**Mouse RAW264.7 macrophage proteome after Huwe1 or Psmb7 knockout, with and without LPS stimulation [1-219 of 659]**

RAW264.7 mouse macrophages carrying a doxycycline-inducible Cas9 were given guide RNAs against Huwe1, Psmb7 or the ROSA26 safe-harbour locus as a control, and Cas9 was switched on for a few days before harvest. HUWE1 is a large HECT-type E3 ubiquitin ligase that this study links to turnover of the anti-inflammatory mRNA-decay factor tristetraprolin (TTP). PSMB7 is a catalytic beta subunit of the 20S proteasome, so its loss impairs proteasomal degradation. Each knockout was analysed both unstimulated and after stimulation with bacterial lipopolysaccharide (LPS), which activates TLR4 signalling and an inflammatory and interferon response.

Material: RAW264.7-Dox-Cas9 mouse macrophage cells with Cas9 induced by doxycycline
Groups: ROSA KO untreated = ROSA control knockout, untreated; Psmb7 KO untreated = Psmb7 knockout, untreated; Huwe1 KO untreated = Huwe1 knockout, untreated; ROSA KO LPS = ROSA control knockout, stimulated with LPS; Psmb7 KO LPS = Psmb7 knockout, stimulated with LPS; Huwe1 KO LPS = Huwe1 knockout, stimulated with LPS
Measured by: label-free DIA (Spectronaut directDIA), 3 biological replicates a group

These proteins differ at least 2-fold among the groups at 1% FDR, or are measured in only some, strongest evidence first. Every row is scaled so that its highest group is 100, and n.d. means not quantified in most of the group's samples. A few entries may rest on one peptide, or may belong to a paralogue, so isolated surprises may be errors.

Symbol,Description,ROSA KO untreated,Psmb7 KO untreated,Huwe1 KO untreated,ROSA KO LPS,Psmb7 KO LPS,Huwe1 KO LPS
Acod1,Cis-aconitate decarboxylase,3,2,2,100,51,83
Cmpk2,"UMP-CMP kinase 2, mitochondrial",10,11,7,100,69,74
Isg20,Interferon-stimulated gene 20 kDa protein,3,4,2,79,43,100
Ifit1,Antiviral innate immune response effector IFIT1,10,9,6,100,68,87
Isg15,Ubiquitin-like protein ISG15,9,10,7,100,68,91
Ifi202,Interferon-activable protein 202,5,7,6,100,71,81
Oasl2,2'-5'-oligoadenylate synthase-like protein 2,3,3,3,88,59,100
Apol9a,Apol9a protein,8,7,8,74,78,100
Msr1,Macrophage scavenger receptor types I and II,7,8,4,100,46,54
Gbp3,Guanylate-binding protein 3,9,7,7,100,61,91
Ifih1,Interferon-induced helicase C domain-containing protein 1,14,15,11,100,71,93
Gbp1,Guanylate-binding protein 1,5,4,6,100,59,68
Ier3,Radiation-inducible immediate-early gene IEX-1,4,28,3,40,100,32
Ifit2,Interferon-induced protein with tetratricopeptide repeats 2,11,12,9,100,52,85
Siglec1,Sialoadhesin,7,9,8,100,58,78
Trafd1,TRAF-type zinc finger domain-containing protein 1,19,42,13,88,100,77
Ifi44,Interferon-induced protein 44,17,20,15,85,64,100
Gbp7,Guanylate-binding protein 7,12,12,11,100,56,90
Bst2,Bone marrow stromal antigen 2,20,13,16,100,64,91
Pyhin1,Pyrin and HIN domain-containing protein 1,7,4,4,100,46,71
Ndufs4,"NADH dehydrogenase [ubiquinone] iron-sulfur protein 4, mitochondrial",96,100,87,53,58,4
Fabp4,"Fatty acid-binding protein, adipocyte",15,15,12,100,55,81
Cstdc4,Cystatin domain-containing 4,19,13,8,100,44,47
Ifit3,Interferon-induced protein with tetratricopeptide repeats 3,8,10,8,100,53,79
Parp14,Protein mono-ADP-ribosyltransferase PARP14,20,16,14,100,67,99
Igtp,Immunity-related GTPase family M protein 3,14,12,10,100,61,80
Nos2,"Nitric oxide synthase, inducible",9,11,8,93,69,100
H2-T23,"H-2 class I histocompatibility antigen, D-37 alpha chain",20,9,12,100,58,80
Ptgs2,Prostaglandin G/H synthase 2,16,8,6,100,50,51
Rsad2,S-adenosylmethionine-dependent nucleotide dehydratase RSAD2,7,4,5,100,98,70
Kctd12,BTB/POZ domain-containing protein KCTD12,20,29,18,100,93,96
Lgals9,Galectin-9,16,19,16,96,70,100
Phf11,PHD finger protein 11,20,23,15,100,72,90
Stat1,Signal transducer and activator of transcription 1,25,25,20,100,70,91
Rnf213,E3 ubiquitin-protein ligase RNF213,24,22,21,100,64,97
Sptan1,"Spectrin alpha chain, non-erythrocytic 1",16,82,16,18,100,18
Zfand5,AN1-type zinc finger protein 5,11,80,12,13,100,13
Tk1,"Thymidine kinase, cytosolic",72,71,100,10,4,10
Slc11a1,Natural resistance-associated macrophage protein 1,28,52,5,70,100,46
Scel,Sciellin,78,100,64,18,57,8
Ifi204,Interferon-activable protein 204,16,18,16,100,62,88
Fas,Tumor necrosis factor receptor superfamily member 6,82,5,10,89,100,94
Marcksl1,MARCKS-related protein,13,15,14,90,70,100
Ifi214,Pyrin and HIN domain-containing protein 1-like,8,9,6,100,37,59
Ifi44l,Interferon-induced protein 44-like,24,31,20,99,70,100
Mki67,Proliferation marker protein Ki-67,63,70,100,19,37,29
Ifi47,GTP-binding protein,26,23,27,100,57,100
Il1a,Interleukin-1 alpha,7,16,9,70,91,100
Dhx58,ATP-dependent RNA helicase DHX58,22,18,19,86,66,100
Herc6,E3 ISG15--protein ligase Herc6,15,13,12,100,62,80
Cebpd,CCAAT/enhancer-binding protein delta,5,4,9,95,45,100
Sp100,Nuclear autoantigen Sp-100,18,18,15,100,64,87
Helz2,3'-5' exoribonuclease HELZ2,26,28,23,98,80,100
Psrc1,Proline/serine-rich coiled-coil protein 1,57,62,100,13,29,36
Plk1,Serine/threonine-protein kinase PLK1,100,69,71,4,22,18
Slfn5,Schlafen family member 5,19,17,13,100,64,98
Odc1,Ornithine decarboxylase,11,18,10,97,99,100
Mustn1,Musculoskeletal embryonic nuclear protein 1,10,33,3,36,100,11
Parp9,Protein mono-ADP-ribosyltransferase PARP9,33,29,24,98,74,100
Sp110,Sp110 nuclear body protein,23,27,24,100,68,87
Lgals8,Galectin-8,23,38,27,84,84,100
Zbp1,Z-DNA-binding protein 1,11,8,12,94,60,100
Huwe1,E3 ubiquitin-protein ligase HUWE1,88,95,24,91,100,24
Stat2,Signal transducer and activator of transcription 2,16,20,13,100,69,92
Slc15a3,Solute carrier family 15 member 3,23,15,13,100,69,63
Kif22,Kinesin-like protein KIF22,95,83,100,17,28,23
Clcnka,Chloride channel protein ClC-Ka,23,15,15,100,67,98
Cdca8,Borealin,87,74,100,18,22,18
Pnpo,Pyridoxine-5'-phosphate oxidase,100,81,81,52,7,42
Ifi211,Interferon-activable protein 211,13,11,10,100,63,84
Samd9l,Sterile alpha motif domain-containing protein 9-like,20,21,20,97,69,100
Irgm1,Immunity-related GTPase family M protein 1,32,24,20,100,58,79
Ifi207,Interferon-activated gene 207,29,28,24,91,68,100
Ehd1,EH domain-containing protein 1,29,32,29,92,74,100
Slfn2,Schlafen family member 2,27,20,23,80,67,100
Mlkl,Mixed lineage kinase domain-like protein,30,57,27,83,100,78
Itga5,Integrin alpha-5,32,38,26,99,90,100
Pml,Protein PML,33,30,30,100,68,96
Gprc5a,Retinoic acid-induced protein 3,9,30,8,30,100,23
Nudt22,Uridine diphosphate glucose pyrophosphatase NUDT22,27,90,24,35,100,38
Tap1,Antigen peptide transporter 1,27,31,25,100,63,79
Rigi,Antiviral innate immune response receptor RIG-I,30,30,26,89,69,100
Abhd4,(Lyso)-N-acylphosphatidylethanolamine lipase,25,100,18,15,96,17
Fosl1,Fos-related antigen 1,17,42,21,73,100,66
Sqstm1,Sequestosome-1,34,47,26,80,100,80
Top2a,DNA topoisomerase 2-alpha,91,76,100,32,41,36
Uba7,Ubiquitin-like modifier-activating enzyme 7,30,34,25,95,71,100
Nfe2l1,Endoplasmic reticulum membrane sensor NFE2L1,6,100,3,3,50,3
Nuf2,Kinetochore protein Nuf2,96,83,100,11,17,21
Trim21,E3 ubiquitin-protein ligase TRIM21,22,20,23,100,79,100
Cpd,Carboxypeptidase D,34,29,31,100,71,83
Gbp9,Guanylate-binding protein 9,9,9,8,100,66,90
Ifrd1,Interferon-related developmental regulator 1,31,72,44,37,100,62
Daxx,Death domain-associated protein 6,28,28,29,100,67,100
Oas1g,2'-5' oligoadenylate synthase,34,32,28,100,68,90
Casp1,Caspase-1,33,68,30,68,100,56
Akirin2,Akirin-2,17,100,22,21,77,6
Tap2,Antigen peptide transporter 2,32,39,28,100,73,77
Fcgr4,Low affinity immunoglobulin gamma Fc region receptor III-A,15,25,19,100,77,89
Dtx3l,E3 ubiquitin-protein ligase DTX3L,29,31,27,98,74,100
Glrx,Glutaredoxin-1,32,35,23,100,73,77
Mocs2,Molybdopterin synthase catalytic subunit,27,86,16,35,100,30
Nmi,N-myc-interactor,32,34,27,100,72,96
Zwint,Outer kinetochore KNL1 complex subunit ZWINT,37,89,33,31,100,33
Hmox1,Heme oxygenase 1,50,55,29,100,84,72
Gk,Glycerol kinase,36,42,32,100,70,77
Pdcd4,Programmed cell death protein 4,34,100,52,8,75,16
Gvin1,Interferon-induced very large GTPase 1,19,15,19,100,62,93
Gbp4,Guanylate-binding protein 4,16,14,12,91,63,100
Tor3a,Torsin-3A,37,32,30,100,63,80
Enpp4,Bis(5'-adenosyl)-triphosphatase enpp4,34,30,37,100,60,81
Parp12,Protein mono-ADP-ribosyltransferase PARP12,38,33,31,98,80,100
Spp1,Osteopontin,41,24,33,100,47,86
Epsti1,Epithelial-stromal interaction protein 1,24,23,8,97,100,88
Ifi203,Interferon-activable protein 203,25,29,27,100,77,97
Aurkb,Aurora kinase B,79,74,100,25,34,32
Cdca5,Sororin,84,59,100,22,10,28
Cdca2,Cell division cycle-associated protein 2,70,67,100,25,36,31
Ndc80,Kinetochore protein NDC80 homolog,92,91,100,20,50,38
Ccdc186,Coiled-coil domain-containing protein 186,17,68,32,50,100,63
Nlrp3,"NACHT, LRR and PYD domains-containing protein 3",27,26,24,92,80,100
Oas2,2'-5'-oligoadenylate synthase 2,37,29,29,100,69,81
Kif2c,Kinesin-like protein KIF2C,96,100,97,30,56,35
Traf1,TNF receptor-associated factor 1,13,11,12,75,71,100
Ccnd3,G1/S-specific cyclin-D3,42,64,29,100,89,89
H2-L,"H-2 class I histocompatibility antigen, L-D alpha chain",39,41,36,100,72,84
Ifi35,Interferon-induced 35 kDa protein homolog,32,32,27,100,69,91
Junb,Transcription factor JunB,38,55,37,74,100,79
Nckap5l,Nck-associated protein 5-like,14,61,31,33,100,54
Parp10,Protein mono-ADP-ribosyltransferase PARP10,29,37,29,87,73,100
Racgap1,Rac GTPase-activating protein 1,100,77,91,32,31,31
Trex1,Three-prime repair exonuclease 1,20,25,19,100,85,85
Serpine1,Plasminogen activator inhibitor 1,21,4,13,100,56,64
Gpr84,G-protein coupled receptor 84,21,19,20,99,81,100
Mov10,Putative helicase MOV-10,46,44,39,100,71,89
Cd276,CD276 antigen,100,74,70,34,34,16
Tpst1,Protein-tyrosine sulfotransferase 1,32,24,36,100,54,86
Ikbke,Inhibitor of nuclear factor kappa-B kinase subunit epsilon,18,12,12,74,74,100
Tp53,Cellular tumor antigen p53,18,87,17,13,100,29
Ddit3,DNA damage-inducible transcript 3 protein,17,74,13,11,100,17
Upp1,Uridine phosphorylase 1,26,24,14,100,37,74
Lpl,Lipoprotein lipase,100,58,98,48,33,53
Calcrl,Calcitonin gene-related peptide type 1 receptor,30,24,25,100,52,87
Elof1,Transcription elongation factor 1 homolog,37,54,61,6,100,12
Impact,Protein IMPACT,33,76,37,43,100,49
Zfand3,AN1-type zinc finger protein 3,18,63,12,33,100,33
Clec4e,C-type lectin domain family 4 member E,25,24,17,100,56,67
Wdr76,WD repeat-containing protein 76,100,58,87,28,13,48
Lilrb4a,Leukocyte immunoglobulin-like receptor subfamily B member 4A,38,41,35,100,76,89
Serpinb9b,R86,44,80,31,53,100,44
Mndal,Myeloid cell nuclear differentiation antigen-like protein,35,32,37,98,71,100
Frmd4a,FERM domain-containing protein 4A,100,99,73,18,31,27
Oaz1,Ornithine decarboxylase antizyme 1,10,47,17,40,100,47
Slc11a2,Natural resistance-associated macrophage protein 2,21,29,31,92,96,100
Siva1,Apoptosis regulatory protein Siva,63,100,87,17,10,11
H1-2,Histone H1.2,100,78,83,39,18,24
Psmb10,Proteasome subunit beta type-10,39,64,37,80,100,77
Cdkn1a,Cyclin-dependent kinase inhibitor 1,36,74,25,50,100,43
Anln,Anillin,82,81,100,32,44,36
Kif11,Kinesin-like protein KIF11,82,98,100,34,60,41
Tpx2,Targeting protein for Xklp2,90,91,100,34,44,42
Eif2ak2,"Interferon-induced, double-stranded RNA-activated protein kinase",46,47,42,97,85,100
Il18,Interleukin-18,24,26,23,100,81,93
Suv39h1,Histone-lysine N-methyltransferase SUV39H1,90,65,100,24,14,31
Trim14,Tripartite motif-containing protein 14,39,35,34,100,71,100
Rad51,DNA repair protein RAD51 homolog 1,57,74,100,20,44,48
Ifitm3,Interferon-induced transmembrane protein 3,42,30,32,100,63,97
Samhd1,Deoxynucleoside triphosphate triphosphohydrolase SAMHD1,44,45,43,100,68,87
C130026I21Rik,RIKEN cDNA C130026I21 gene,33,41,21,100,76,75
Dtl,Denticleless protein homolog,62,48,100,18,32,8
Ube2c,Ubiquitin-conjugating enzyme E2 C,98,99,100,34,60,43
Oasl1,2'-5'-oligoadenylate synthase-like protein 1,34,33,24,98,100,99
Nadk,NAD kinase,40,36,37,83,67,100
Slc31a2,Protein SLC31A2,37,41,40,95,82,100
Uhrf1,E3 ubiquitin-protein ligase UHRF1,90,71,100,51,43,57
Clec4d,C-type lectin domain family 4 member D,21,40,17,100,65,64
Plin2,Perilipin-2,28,88,28,40,100,35
Fam219a,Protein FAM219A,15,85,10,36,100,17
Pja2,E3 ubiquitin-protein ligase Praja-2,29,74,26,27,100,34
Xdh,Xanthine dehydrogenase/oxidase,51,100,31,20,50,19
Trim44,Tripartite motif-containing protein 44,23,68,33,42,100,66
Lgmn,Legumain,92,84,100,50,32,41
Mgst2,Microsomal glutathione S-transferase 2,41,85,34,62,100,49
Ttk,Dual specificity protein kinase TTK,87,86,100,28,39,30
Gpx4,Phospholipid hydroperoxide glutathione peroxidase GPX4,80,100,66,25,43,51
Kif20a,Kinesin-like protein KIF20A,89,82,100,31,35,35
Ptpre,Receptor-type tyrosine-protein phosphatase epsilon,44,68,33,67,100,68
Incenp,Inner centromere protein,75,82,100,39,47,43
Rad54l,DNA repair and recombination protein RAD54-like,100,90,93,22,36,33
Stap1,Signal-transducing adaptor protein 1,44,41,54,78,66,100
Tecr,Very-long-chain enoyl-CoA reductase,100,53,83,86,31,65
Lonrf1,LON peptidase N-terminal domain and RING finger protein 1,16,11,10,100,47,48
B2m,Beta-2-microglobulin,51,37,41,100,69,97
Prc1,Protein regulator of cytokinesis 1,79,69,100,28,31,30
Gbp2,Guanylate-binding protein 2,19,29,17,100,56,72
Fndc3a,Fibronectin type-III domain-containing protein 3A,47,48,43,100,73,85
Scd2,Stearoyl-CoA desaturase 2,100,43,72,66,16,38
Fus,RNA-binding protein FUS,100,84,75,54,61,6
Sp140,Sp140 nuclear body protein,36,44,35,100,78,89
Cdkn1b,Cyclin-dependent kinase inhibitor 1B,38,81,42,52,100,64
Pnp,Purine nucleoside phosphorylase,44,42,42,100,78,96
Ypel5,Protein yippee-like 5,20,75,27,38,100,42
Bub1b,Mitotic checkpoint serine/threonine-protein kinase BUB1 beta,79,100,97,33,67,43
Rad51ap1,RAD51-associated protein 1,80,69,100,37,50,46
Hmmr,Hyaluronan mediated motility receptor,71,100,90,35,55,39
Fam111a,Serine protease FAM111A,97,59,100,56,38,57
Ska2,SKA complex subunit 2,78,100,100,24,59,35
Adam8,Disintegrin and metalloproteinase domain-containing protein 8,43,53,36,100,72,74
Znfx1,NFX1-type zinc finger-containing protein 1,45,45,46,90,81,100
Serpinb9,Leukocyte elastase inhibitor,48,62,40,88,100,72
Slc5a3,Sodium/myo-inositol cotransporter,100,70,85,40,39,33
Tgfb1,Transforming growth factor beta-1 proprotein,50,41,45,100,70,90
Csf1r,Macrophage colony-stimulating factor 1 receptor,100,76,95,62,44,57
Knstrn,Small kinetochore-associated protein,87,93,100,31,36,33
Slc4a7,Sodium bicarbonate cotransporter 3,46,37,42,98,69,100
Bag3,BAG family molecular chaperone regulator 3,40,84,45,49,100,57
Ube2l6,Ubiquitin/ISG15-conjugating enzyme E2 L6,18,18,23,100,68,78
Stk10,Serine/threonine-protein kinase 10,48,56,46,100,88,97
Cks2,Cyclin-dependent kinases regulatory subunit 2,69,85,100,16,56,56

Most of the top rows are LPS- and interferon-induced proteins, such as ISG15, IFIT1-3, guanylate-binding proteins, iNOS (Nos2), COX-2 (Ptgs2) and cis-aconitate decarboxylase (Acod1), which peak in the stimulated groups and reach lower levels in stimulated Psmb7 knockout cells. Without stimulation, Psmb7 knockout cells show raised levels of short-lived proteasome substrates such as IEX-1 (Ier3), beta-catenin and Akirin-2. Because the proteasome is essential, Psmb7-targeted cells are likely under general stress, and some of their differences may be indirect.